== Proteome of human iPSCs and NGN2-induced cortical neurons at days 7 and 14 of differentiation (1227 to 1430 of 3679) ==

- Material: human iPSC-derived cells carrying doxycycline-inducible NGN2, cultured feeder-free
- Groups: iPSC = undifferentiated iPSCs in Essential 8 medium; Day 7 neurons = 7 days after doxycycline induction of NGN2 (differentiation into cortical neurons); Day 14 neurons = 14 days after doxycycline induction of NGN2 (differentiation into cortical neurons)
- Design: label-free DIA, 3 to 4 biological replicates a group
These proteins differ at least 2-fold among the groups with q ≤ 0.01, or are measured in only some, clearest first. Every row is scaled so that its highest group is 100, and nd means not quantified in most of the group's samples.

SATB1 (DNA-binding protein SATB1): iPSC = 100, Day 7 neurons = 17, Day 14 neurons = nd; TMSB15A/TMSB15B/TMSB15C (Thymosin beta-15A): iPSC = 18, Day 7 neurons = 84, Day 14 neurons = 100; PRC1 (Protein regulator of cytokinesis 1): iPSC = 100, Day 7 neurons = nd, Day 14 neurons = 29; MORF4L1 (Mortality factor 4-like protein 1): iPSC = 100, Day 7 neurons = 30, Day 14 neurons = 29; TOMM40L (Mitochondrial import receptor subunit TOM40B): iPSC = 24, Day 7 neurons = 86, Day 14 neurons = 100; MAP7D3 (MAP7 domain-containing protein 3): iPSC = 100, Day 7 neurons = nd, Day 14 neurons = 17; TBCEL (Tubulin-specific chaperone cofactor E-like protein): iPSC = 20, Day 7 neurons = 100, Day 14 neurons = 86; WDR33 (pre-mRNA 3' end processing protein WDR33): iPSC = 100, Day 7 neurons = 36, Day 14 neurons = 30; RCC1 (Regulator of chromosome condensation): iPSC = 100, Day 7 neurons = 37, Day 14 neurons = 35; SH3GLB1 (Endophilin-B1): iPSC = 33, Day 7 neurons = 94, Day 14 neurons = 100; SLC16A1 (Monocarboxylate transporter 1): iPSC = 100, Day 7 neurons = 28, Day 14 neurons = 30; BLVRB (Flavin reductase (NADPH)): iPSC = 30, Day 7 neurons = 100, Day 14 neurons = 82; DCHS1 (Protocadherin-16): iPSC = 25, Day 7 neurons = 100, Day 14 neurons = 90; CHN1 (N-chimaerin): iPSC = 26, Day 7 neurons = 81, Day 14 neurons = 100; PIK3CA (Phosphatidylinositol 4,5-bisphosphate 3-kinase catalytic subunit alpha isoform): iPSC = 27, Day 7 neurons = 87, Day 14 neurons = 100; PRMT3 (Protein arginine N-methyltransferase 3): iPSC = 100, Day 7 neurons = 32, Day 14 neurons = 31; IRAK1 (Interleukin-1 receptor-associated kinase 1): iPSC = 24, Day 7 neurons = 91, Day 14 neurons = 100; RTN3 (Reticulon-3): iPSC = 31, Day 7 neurons = 81, Day 14 neurons = 100; CDC42BPB (Serine/threonine-protein kinase MRCK beta): iPSC = 34, Day 7 neurons = 100, Day 14 neurons = 93; DNAJC5 (DnaJ homolog subfamily C member 5): iPSC = 23, Day 7 neurons = 73, Day 14 neurons = 100; VPS26B (Vacuolar protein sorting-associated protein 26B): iPSC = 29, Day 7 neurons = 100, Day 14 neurons = 97; ATP6V1E1 (V-type proton ATPase subunit E 1): iPSC = 31, Day 7 neurons = 100, Day 14 neurons = 95.
SMARCC1 (SWI/SNF complex subunit SMARCC1): iPSC = 100, Day 7 neurons = 44, Day 14 neurons = 32; ACADSB (Short/branched chain specific acyl-CoA dehydrogenase, mitochondrial): iPSC = 32, Day 7 neurons = 91, Day 14 neurons = 100; MSRB2 (Methionine-R-sulfoxide reductase B2, mitochondrial): iPSC = 24, Day 7 neurons = 100, Day 14 neurons = 98; OTUD4 (OTU domain-containing protein 4): iPSC = 100, Day 7 neurons = 36, Day 14 neurons = 28; SLC25A25 (Mitochondrial adenyl nucleotide antiporter SLC25A25): iPSC = 30, Day 7 neurons = 78, Day 14 neurons = 100; WDR74 (WD repeat-containing protein 74): iPSC = 100, Day 7 neurons = 30, Day 14 neurons = 30; B3GLCT (Beta-1,3-glucosyltransferase): iPSC = 29, Day 7 neurons = 100, Day 14 neurons = 96; SPECC1 (Cytospin-B): iPSC = 100, Day 7 neurons = 21, Day 14 neurons = 23; MACROH2A2 (Core histone macro-H2A.2): iPSC = 30, Day 7 neurons = 64, Day 14 neurons = 100; GNA11 (Guanine nucleotide-binding protein subunit alpha-11): iPSC = 30, Day 7 neurons = 79, Day 14 neurons = 100; PRKAR1B (cAMP-dependent protein kinase type I-beta regulatory subunit): iPSC = 100, Day 7 neurons = nd, Day 14 neurons = 21; CCDC12 (Coiled-coil domain-containing protein 12): iPSC = 100, Day 7 neurons = 31, Day 14 neurons = 34; PYGL (Glycogen phosphorylase, liver form): iPSC = 100, Day 7 neurons = 28, Day 14 neurons = 45; EXOSC9 (Exosome complex component RRP45): iPSC = 100, Day 7 neurons = 36, Day 14 neurons = 28; COMMD3 (COMM domain-containing protein 3): iPSC = 12, Day 7 neurons = 100, Day 14 neurons = 100; RANBP2 (E3 SUMO-protein ligase RanBP2): iPSC = 100, Day 7 neurons = 41, Day 14 neurons = 32; RIOX2 (Ribosomal oxygenase 2): iPSC = 100, Day 7 neurons = 23, Day 14 neurons = 27; CAPN2 (Calpain-2 catalytic subunit): iPSC = 33, Day 7 neurons = 83, Day 14 neurons = 100; MPLKIP (M-phase-specific PLK1-interacting protein): iPSC = 100, Day 7 neurons = 27, Day 14 neurons = 16; REXO2 (Oligoribonuclease, mitochondrial): iPSC = 100, Day 7 neurons = 39, Day 14 neurons = 31; CNNM2 (Metal transporter CNNM2): iPSC = 27, Day 7 neurons = 71, Day 14 neurons = 100; PLOD3 (Multifunctional procollagen lysine hydroxylase and glycosyltransferase LH3): iPSC = 100, Day 7 neurons = 32, Day 14 neurons = 36.
ARAP1 (Arf-GAP with Rho-GAP domain, ANK repeat and PH domain-containing protein 1): iPSC = 100, Day 7 neurons = 36, Day 14 neurons = 30; DCTN2 (Dynactin subunit 2): iPSC = 30, Day 7 neurons = 100, Day 14 neurons = 69; CLCN3 (H(+)/Cl(-) exchange transporter 3): iPSC = 25, Day 7 neurons = 78, Day 14 neurons = 100; PLOD2 (Procollagen-lysine,2-oxoglutarate 5-dioxygenase 2): iPSC = 100, Day 7 neurons = 26, Day 14 neurons = 28; DNMT3A (DNA (cytosine-5)-methyltransferase 3A): iPSC = 100, Day 7 neurons = 27, Day 14 neurons = 25; GLRX (Glutaredoxin-1): iPSC = 22, Day 7 neurons = 100, Day 14 neurons = 59; DYNLL2 (Dynein light chain 2, cytoplasmic): iPSC = 17, Day 7 neurons = 63, Day 14 neurons = 100; TMF1 (TATA element modulatory factor): iPSC = 100, Day 7 neurons = 44, Day 14 neurons = 27; MRPL34 (Large ribosomal subunit protein bL34m): iPSC = 100, Day 7 neurons = 41, Day 14 neurons = 28; TMLHE (Trimethyllysine dioxygenase, mitochondrial): iPSC = 26, Day 7 neurons = 93, Day 14 neurons = 100; TXNDC5 (Thioredoxin domain-containing protein 5): iPSC = 100, Day 7 neurons = 45, Day 14 neurons = 35; CSTF3 (Cleavage stimulation factor subunit 3): iPSC = 100, Day 7 neurons = 42, Day 14 neurons = 32; PC (Pyruvate carboxylase, mitochondrial): iPSC = 32, Day 7 neurons = 93, Day 14 neurons = 100; GET1 (Guided entry of tail-anchored proteins factor 1): iPSC = 29, Day 7 neurons = 82, Day 14 neurons = 100; NOL7 (U3 small nucleolar RNA-associated protein NOL7): iPSC = 100, Day 7 neurons = 30, Day 14 neurons = 29; PANK4 (4'-phosphopantetheine phosphatase): iPSC = 31, Day 7 neurons = 96, Day 14 neurons = 100; KIF2A (Kinesin-like protein KIF2A): iPSC = 34, Day 7 neurons = 76, Day 14 neurons = 100; ACADVL (Very long-chain specific acyl-CoA dehydrogenase, mitochondrial): iPSC = 32, Day 7 neurons = 100, Day 14 neurons = 96; MICAL3 ([F-actin]-monooxygenase MICAL3): iPSC = 31, Day 7 neurons = 81, Day 14 neurons = 100; LDB3 (LIM domain-binding protein 3): iPSC = nd, Day 7 neurons = 100, Day 14 neurons = 28; CUL9 (Cullin-9): iPSC = 26, Day 7 neurons = 75, Day 14 neurons = 100; POTEI (POTE ankyrin domain family member I): iPSC = 26, Day 7 neurons = 100, Day 14 neurons = 94.
DSCC1 (Sister chromatid cohesion protein DCC1): iPSC = 100, Day 7 neurons = nd, Day 14 neurons = 23; NADK2 (NAD kinase 2, mitochondrial): iPSC = 29, Day 7 neurons = 63, Day 14 neurons = 100; FBXL15 (F-box/LRR-repeat protein 15): iPSC = 28, Day 7 neurons = 90, Day 14 neurons = 100; ZFAND5 (AN1-type zinc finger protein 5): iPSC = 100, Day 7 neurons = 29, Day 14 neurons = 17; TAF6 (Transcription initiation factor TFIID subunit 6): iPSC = 100, Day 7 neurons = 31, Day 14 neurons = 35; CLUH (Clustered mitochondria protein homolog): iPSC = 100, Day 7 neurons = 34, Day 14 neurons = 36; PLBD1 (Phospholipase B-like 1): iPSC = 100, Day 7 neurons = 30, Day 14 neurons = 27; HSD17B8 ((3R)-3-hydroxyacyl-CoA dehydrogenase): iPSC = 30, Day 7 neurons = 91, Day 14 neurons = 100; TMED8 (Protein TMED8): iPSC = 27, Day 7 neurons = 71, Day 14 neurons = 100; PI4KA (Phosphatidylinositol 4-kinase alpha): iPSC = 35, Day 7 neurons = 100, Day 14 neurons = 97; FPGT (Fucose-1-phosphate guanylyltransferase): iPSC = 22, Day 7 neurons = 100, Day 14 neurons = 96; RBM41 (RNA-binding protein 41): iPSC = 100, Day 7 neurons = 18, Day 14 neurons = nd; MTA3 (Metastasis-associated protein MTA3): iPSC = 100, Day 7 neurons = 30, Day 14 neurons = 34; OSBPL2 (Oxysterol-binding protein-related protein 2): iPSC = 30, Day 7 neurons = 82, Day 14 neurons = 100; TBCK (TBC domain-containing protein kinase-like protein): iPSC = 31, Day 7 neurons = 100, Day 14 neurons = 93; GTF2E2 (Transcription initiation factor IIE subunit beta): iPSC = 100, Day 7 neurons = 38, Day 14 neurons = 30; RTN1 (Reticulon-1): iPSC = nd, Day 7 neurons = 26, Day 14 neurons = 100; CAPRIN1 (Caprin-1): iPSC = 100, Day 7 neurons = 47, Day 14 neurons = 29; EXOSC8 (Exosome complex component RRP43): iPSC = 100, Day 7 neurons = 38, Day 14 neurons = 29; ACO2 (Aconitate hydratase, mitochondrial): iPSC = 34, Day 7 neurons = 100, Day 14 neurons = 100; CFAP298 (Cilia- and flagella-associated protein 298): iPSC = 100, Day 7 neurons = 38, Day 14 neurons = 27; RIGI (Antiviral innate immune response receptor RIG-I): iPSC = 100, Day 7 neurons = 30, Day 14 neurons = 35.
SBNO1 (Protein strawberry notch homolog 1): iPSC = 100, Day 7 neurons = 32, Day 14 neurons = 26; UTP18 (U3 small nucleolar RNA-associated protein 18 homolog): iPSC = 100, Day 7 neurons = 33, Day 14 neurons = 34; AK3 (GTP:AMP phosphotransferase AK3, mitochondrial): iPSC = 35, Day 7 neurons = 95, Day 14 neurons = 100; HLA-A (HLA class I histocompatibility antigen, A alpha chain): iPSC = 100, Day 7 neurons = 28, Day 14 neurons = 37; ATAD5 (ATPase family AAA domain-containing protein 5): iPSC = 100, Day 7 neurons = nd, Day 14 neurons = 17; VAV2 (Guanine nucleotide exchange factor VAV2): iPSC = 23, Day 7 neurons = 100, Day 14 neurons = 88; KIAA1671 (Uncharacterized protein KIAA1671): iPSC = 100, Day 7 neurons = 27, Day 14 neurons = 27; SMNDC1 (Survival of motor neuron-related-splicing factor 30): iPSC = 100, Day 7 neurons = 42, Day 14 neurons = 31; HAUS1 (HAUS augmin-like complex subunit 1): iPSC = 100, Day 7 neurons = 23, Day 14 neurons = 34; FAT1 (Protocadherin Fat 1): iPSC = 100, Day 7 neurons = 25, Day 14 neurons = 43; PDE10A (cAMP and cAMP-inhibited cGMP 3',5'-cyclic phosphodiesterase 10A): iPSC = nd, Day 7 neurons = 23, Day 14 neurons = 100; ALDH4A1 (Delta-1-pyrroline-5-carboxylate dehydrogenase, mitochondrial): iPSC = 35, Day 7 neurons = 97, Day 14 neurons = 100; PTBP1 (Polypyrimidine tract-binding protein 1): iPSC = 100, Day 7 neurons = 34, Day 14 neurons = 29; STMN2 (Stathmin-2): iPSC = 25, Day 7 neurons = 100, Day 14 neurons = 78; ALDOC (Fructose-bisphosphate aldolase C): iPSC = 100, Day 7 neurons = 72, Day 14 neurons = 30; DDX56 (Probable ATP-dependent RNA helicase DDX56): iPSC = 100, Day 7 neurons = 33, Day 14 neurons = 34; MORF4L2 (Mortality factor 4-like protein 2): iPSC = 100, Day 7 neurons = 31, Day 14 neurons = 29; STXBP4 (Syntaxin-binding protein 4): iPSC = 100, Day 7 neurons = 22, Day 14 neurons = 29; TXLNG (Gamma-taxilin): iPSC = 100, Day 7 neurons = 38, Day 14 neurons = 33; ACSF3 (Malonate--CoA ligase ACSF3, mitochondrial): iPSC = 30, Day 7 neurons = 96, Day 14 neurons = 100; CABLES2 (CDK5 and ABL1 enzyme substrate 2): iPSC = 25, Day 7 neurons = 67, Day 14 neurons = 100; EXOSC5 (Exosome complex component RRP46): iPSC = 100, Day 7 neurons = 42, Day 14 neurons = 30.
SYVN1 (E3 ubiquitin-protein ligase synoviolin): iPSC = 32, Day 7 neurons = 86, Day 14 neurons = 100; CMPK1 (UMP-CMP kinase): iPSC = 32, Day 7 neurons = 100, Day 14 neurons = 92; EIF3M (Eukaryotic translation initiation factor 3 subunit M): iPSC = 100, Day 7 neurons = 49, Day 14 neurons = 35; SPINDOC (Spindlin interactor and repressor of chromatin-binding protein): iPSC = 100, Day 7 neurons = 28, Day 14 neurons = 25; DOCK7 (Dedicator of cytokinesis protein 7): iPSC = 35, Day 7 neurons = 100, Day 14 neurons = 93; RBM27 (RNA-binding protein 27): iPSC = 100, Day 7 neurons = 38, Day 14 neurons = 27; LMNA (Prelamin-A/C): iPSC = 100, Day 7 neurons = 75, Day 14 neurons = 33; DAG1 (Dystroglycan 1): iPSC = 100, Day 7 neurons = 27, Day 14 neurons = 42; PLEKHA6 (Pleckstrin homology domain-containing family A member 6): iPSC = 28, Day 7 neurons = 100, Day 14 neurons = 59; EOGT (EGF domain-specific O-linked N-acetylglucosamine transferase): iPSC = 100, Day 7 neurons = 31, Day 14 neurons = 29; RAB6A (Ras-related protein Rab-6A): iPSC = 32, Day 7 neurons = 96, Day 14 neurons = 100; C5orf22 (UPF0489 protein C5orf22): iPSC = 100, Day 7 neurons = 42, Day 14 neurons = 28; CSTF2 (Cleavage stimulation factor subunit 2): iPSC = 100, Day 7 neurons = 45, Day 14 neurons = 32; ZZEF1 (Zinc finger ZZ-type and EF-hand domain-containing protein 1): iPSC = 32, Day 7 neurons = 100, Day 14 neurons = 100; ZC3HAV1L (Zinc finger CCCH-type antiviral protein 1-like): iPSC = 25, Day 7 neurons = 33, Day 14 neurons = 100; NSA2 (Ribosome biogenesis protein NSA2 homolog): iPSC = 100, Day 7 neurons = 33, Day 14 neurons = 31; CCNK (Cyclin-K): iPSC = 100, Day 7 neurons = 38, Day 14 neurons = 31; DCTN4 (Dynactin subunit 4): iPSC = 33, Day 7 neurons = 100, Day 14 neurons = 78; OSBPL6 (Oxysterol-binding protein-related protein 6): iPSC = 29, Day 7 neurons = 79, Day 14 neurons = 100; PCDHB2 (Protocadherin beta-2): iPSC = 19, Day 7 neurons = 46, Day 14 neurons = 100; RFC5 (Replication factor C subunit 5): iPSC = 100, Day 7 neurons = 30, Day 14 neurons = 43; TCEAL3 (Transcription elongation factor A protein-like 3): iPSC = 23, Day 7 neurons = 68, Day 14 neurons = 100.
RECQL5 (ATP-dependent DNA helicase Q5): iPSC = 100, Day 7 neurons = nd, Day 14 neurons = 24; CCNY (Cyclin-Y): iPSC = 29, Day 7 neurons = 100, Day 14 neurons = 85; CEBPZ (CCAAT/enhancer-binding protein zeta): iPSC = 100, Day 7 neurons = 33, Day 14 neurons = 36; EYA3 (Protein phosphatase EYA3): iPSC = 100, Day 7 neurons = 32, Day 14 neurons = 35; TNC (Tenascin): iPSC = 6, Day 7 neurons = 88, Day 14 neurons = 100; MFGE8 (Lactadherin): iPSC = 100, Day 7 neurons = 32, Day 14 neurons = 52; HMGA1 (High mobility group protein HMG-I/HMG-Y): iPSC = 100, Day 7 neurons = 57, Day 14 neurons = 33; OSBPL8 (Oxysterol-binding protein-related protein 8): iPSC = 35, Day 7 neurons = 100, Day 14 neurons = 85; RNH1 (Ribonuclease inhibitor): iPSC = 31, Day 7 neurons = 100, Day 14 neurons = 82; BUD23 (18S rRNA (guanine-N(7))-methyltransferase): iPSC = 100, Day 7 neurons = 20, Day 14 neurons = 28; PPTC7 (Protein phosphatase PTC7 homolog): iPSC = 17, Day 7 neurons = 84, Day 14 neurons = 100; MSI1 (RNA-binding protein Musashi homolog 1): iPSC = 33, Day 7 neurons = 100, Day 14 neurons = 90; SH2B1 (SH2B adapter protein 1): iPSC = 27, Day 7 neurons = 98, Day 14 neurons = 100; SUCLA2 (Succinate--CoA ligase [ADP-forming] subunit beta, mitochondrial): iPSC = 37, Day 7 neurons = 82, Day 14 neurons = 100; DESI2 (Deubiquitinase DESI2): iPSC = 100, Day 7 neurons = 24, Day 14 neurons = 21; CAMSAP2 (Calmodulin-regulated spectrin-associated protein 2): iPSC = 29, Day 7 neurons = 99, Day 14 neurons = 100; ENPP4 (Bis(5'-adenosyl)-triphosphatase ENPP4): iPSC = 30, Day 7 neurons = 96, Day 14 neurons = 100; RPSA2 (Small ribosomal subunit protein uS2B): iPSC = 100, Day 7 neurons = 44, Day 14 neurons = 35; PITPNA (Phosphatidylinositol transfer protein alpha isoform): iPSC = 32, Day 7 neurons = 100, Day 14 neurons = 77; TMOD3 (Tropomodulin-3): iPSC = 100, Day 7 neurons = 40, Day 14 neurons = 30; ATP6V1A (V-type proton ATPase catalytic subunit A): iPSC = 33, Day 7 neurons = 94, Day 14 neurons = 100; SLC25A14 (Brain mitochondrial carrier protein 1): iPSC = 19, Day 7 neurons = 65, Day 14 neurons = 100.
FAM174A (Membrane protein FAM174A): iPSC = 20, Day 7 neurons = 100, Day 14 neurons = 89; HOOK1 (Protein Hook homolog 1): iPSC = 100, Day 7 neurons = nd, Day 14 neurons = 18; TRAF6 (TNF receptor-associated factor 6): iPSC = 31, Day 7 neurons = 92, Day 14 neurons = 100; JADE1 (Protein Jade-1): iPSC = 100, Day 7 neurons = nd, Day 14 neurons = 19; RACK1 (Small ribosomal subunit protein RACK1): iPSC = 100, Day 7 neurons = 38, Day 14 neurons = 32; PPT2 (Lysosomal thioesterase PPT2): iPSC = 25, Day 7 neurons = 100, Day 14 neurons = 79; EPHA4 (Ephrin type-A receptor 4): iPSC = 27, Day 7 neurons = 48, Day 14 neurons = 100; SLC27A3 (Long-chain fatty acid transport protein 3): iPSC = 100, Day 7 neurons = 28, Day 14 neurons = 37; AAMDC (Mth938 domain-containing protein): iPSC = 100, Day 7 neurons = 56, Day 14 neurons = 26; LMO1/LMO3 (Rhombotin-1): iPSC = 26, Day 7 neurons = 100, Day 14 neurons = 82; CEP41 (Centrosomal protein of 41 kDa): iPSC = 32, Day 7 neurons = 100, Day 14 neurons = 95; JAM3 (Junctional adhesion molecule C): iPSC = 34, Day 7 neurons = 80, Day 14 neurons = 100; SNX11 (Sorting nexin-11): iPSC = 22, Day 7 neurons = 87, Day 14 neurons = 100; HACD3 (Very-long-chain (3R)-3-hydroxyacyl-CoA dehydratase 3): iPSC = 33, Day 7 neurons = 80, Day 14 neurons = 100; USP3 (Ubiquitin carboxyl-terminal hydrolase 3): iPSC = 100, Day 7 neurons = 31, Day 14 neurons = 37; RBM17 (Splicing factor 45): iPSC = 100, Day 7 neurons = 43, Day 14 neurons = 33; DHX37 (Probable ATP-dependent RNA helicase DHX37): iPSC = 100, Day 7 neurons = 28, Day 14 neurons = 31; ASPHD2 (Aspartate beta-hydroxylase domain-containing protein 2): iPSC = 24, Day 7 neurons = 92, Day 14 neurons = 100; FHIP2A (FHF complex subunit HOOK interacting protein 2A): iPSC = 33, Day 7 neurons = 95, Day 14 neurons = 100; CCP110 (Centriolar coiled-coil protein of 110 kDa): iPSC = 22, Day 7 neurons = 100, Day 14 neurons = 87; CARNMT1 (Carnosine N-methyltransferase): iPSC = 100, Day 7 neurons = 18, Day 14 neurons = 18; SMARCC2 (SWI/SNF complex subunit SMARCC2): iPSC = 31, Day 7 neurons = 100, Day 14 neurons = 77.
FIP1L1 (Pre-mRNA 3'-end-processing factor FIP1): iPSC = 100, Day 7 neurons = 42, Day 14 neurons = 33; MGST1 (Microsomal glutathione S-transferase 1): iPSC = 100, Day 7 neurons = 24, Day 14 neurons = 28; HNMT (Histamine N-methyltransferase): iPSC = 100, Day 7 neurons = 19, Day 14 neurons = 23; MRTO4 (mRNA turnover protein 4 homolog): iPSC = 100, Day 7 neurons = 35, Day 14 neurons = 31; JUP (Junction plakoglobin): iPSC = 100, Day 7 neurons = 38, Day 14 neurons = 36; RHOT1 (Mitochondrial Rho GTPase 1): iPSC = 35, Day 7 neurons = 92, Day 14 neurons = 100; KIF5B (Kinesin-1 heavy chain): iPSC = 37, Day 7 neurons = 100, Day 14 neurons = 91; CCNH (Cyclin-H): iPSC = 100, Day 7 neurons = 28, Day 14 neurons = 28; MIX23 (Protein MIX23): iPSC = 100, Day 7 neurons = 46, Day 14 neurons = 31; DNM3 (Dynamin-3): iPSC = 32, Day 7 neurons = 70, Day 14 neurons = 100; DUSP23 (Dual specificity protein phosphatase 23): iPSC = 100, Day 7 neurons = 42, Day 14 neurons = 32; SLC25A12 (Electrogenic aspartate/glutamate antiporter SLC25A12, mitochondrial): iPSC = 34, Day 7 neurons = 61, Day 14 neurons = 100; USP13 (Ubiquitin carboxyl-terminal hydrolase 13): iPSC = 100, Day 7 neurons = 28, Day 14 neurons = 32; RILPL1 (RILP-like protein 1): iPSC = 18, Day 7 neurons = 67, Day 14 neurons = 100; CTSC (Dipeptidyl peptidase 1): iPSC = 100, Day 7 neurons = 46, Day 14 neurons = 34; LANCL1 (Glutathione S-transferase LANCL1): iPSC = 32, Day 7 neurons = 94, Day 14 neurons = 100; SIPA1L1 (Signal-induced proliferation-associated 1-like protein 1): iPSC = 100, Day 7 neurons = 32, Day 14 neurons = 26; DIAPH1 (Protein diaphanous homolog 1): iPSC = 100, Day 7 neurons = 39, Day 14 neurons = 36; PRKCB (Protein kinase C beta type): iPSC = 27, Day 7 neurons = 46, Day 14 neurons = 100; UGT8 (2-hydroxyacylsphingosine 1-beta-galactosyltransferase): iPSC = 100, Day 7 neurons = nd, Day 14 neurons = 13; GRAMD1A (Protein Aster-A): iPSC = 100, Day 7 neurons = 34, Day 14 neurons = 38; RRP9 (U3 small nucleolar RNA-interacting protein 2): iPSC = 100, Day 7 neurons = 47, Day 14 neurons = 36.
AIP (AH receptor-interacting protein): iPSC = 32, Day 7 neurons = 100, Day 14 neurons = 78; BOD1L1 (Biorientation of chromosomes in cell division protein 1-like 1): iPSC = 100, Day 7 neurons = 40, Day 14 neurons = 30; NMNAT1 (Nicotinamide/nicotinic acid mononucleotide adenylyltransferase 1): iPSC = 27, Day 7 neurons = 100, Day 14 neurons = 92; MAPKAPK3 (MAP kinase-activated protein kinase 3): iPSC = 100, Day 7 neurons = 17, Day 14 neurons = 25; PSIP1 (PC4 and SFRS1-interacting protein): iPSC = 100, Day 7 neurons = 34, Day 14 neurons = 34; PLXNA4 (Plexin-A4): iPSC = nd, Day 7 neurons = 32, Day 14 neurons = 100.